**Hippocampal proteome of healthy mice and type 2 diabetic mice given trichostatin A or vehicle**

Diabetic encephalopathy is a complication of diabetes marked by impaired learning and memory, and the hippocampus is a key region affected. Trichostatin A is a broad inhibitor of class I and II histone deacetylases, enzymes that remove acetyl groups from histones and other proteins, and it was tested here as a possible way to protect cognition. Type 2 diabetic mice received either trichostatin A or the DMSO vehicle, and healthy mice served as a reference; whole hippocampi were analysed.

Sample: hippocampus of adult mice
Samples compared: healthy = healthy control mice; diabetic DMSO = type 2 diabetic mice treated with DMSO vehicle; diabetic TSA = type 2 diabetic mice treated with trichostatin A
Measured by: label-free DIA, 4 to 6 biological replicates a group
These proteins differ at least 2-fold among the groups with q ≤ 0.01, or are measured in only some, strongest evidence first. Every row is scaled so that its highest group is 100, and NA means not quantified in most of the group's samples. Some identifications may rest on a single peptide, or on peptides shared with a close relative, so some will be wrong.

| symbol | accession | protein name | healthy | diabetic DMSO | diabetic TSA |
| --- | --- | --- | --- | --- | --- |
| Lmbrd1 | Q8K0B2 | Lysosomal cobalamin transport escort protein LMBD1 | 91 | 17 | 100 |
| Cpsf7 | Q8BTV2 | Cleavage and polyadenylation specificity factor subunit 7 | 14 | 100 | 70 |
| Atcay | Q8BHE3 | Caytaxin | 28 | 100 | 33 |
| Hmgcs2 | P54869 | Hydroxymethylglutaryl-CoA synthase, mitochondrial | 30 | 100 | 90 |
| Rbm3 | O89086 | RNA-binding protein 3 | 35 | 100 | 89 |
| Dock7 | Q8R1A4 | Dedicator of cytokinesis protein 7 | 21 | 72 | 100 |
| Cryab | P23927 | Alpha-crystallin B chain | 100 | 31 | 43 |
| Ube2g1 | P62254 | Ubiquitin-conjugating enzyme E2 G1 | 33 | 100 | 78 |
| Serpinb1a | Q9D154 | Leukocyte elastase inhibitor A | 100 | 33 | 37 |
| Tex10 | Q3URQ0 | Testis-expressed protein 10 | 67 | 27 | 100 |
| Snx32 | Q80ZJ7 | Sorting nexin-32 | 40 | 100 | 70 |
| Ppif | Q99KR7 | Peptidyl-prolyl cis-trans isomerase F, mitochondrial | 37 | 100 | 68 |
| Serpine2 | Q07235 | Glia-derived nexin | 35 | 100 | NA |
| Commd4 | Q9CQ02 | COMM domain-containing protein 4 | 100 | 34 | 93 |
| Tpr | F6ZDS4 | Nucleoprotein TPR | 42 | 100 | 66 |
| Ech1 | O35459 | Delta(3,5)-Delta(2,4)-dienoyl-CoA isomerase, mitochondrial | 46 | 100 | 77 |
| Agtpbp1 | Q641K1 | Cytosolic carboxypeptidase 1 | 40 | 100 | 59 |
| Cat | P24270 | Catalase | 100 | 40 | 83 |
| Ptbp2 | Q91Z31 | Polypyrimidine tract-binding protein 2 | 46 | 62 | 100 |

Very few proteins differ among the three groups. The mitochondrial ketogenesis enzyme HMG-CoA synthase 2 (Hmgcs2) is lowest in healthy hippocampus and stays high in diabetic mice whether or not they received trichostatin A, in line with the increased ketone body production of diabetes. Catalase is lowest in vehicle-treated diabetic mice and rises toward the healthy level after trichostatin A, which points to partial recovery of peroxisomal antioxidant capacity.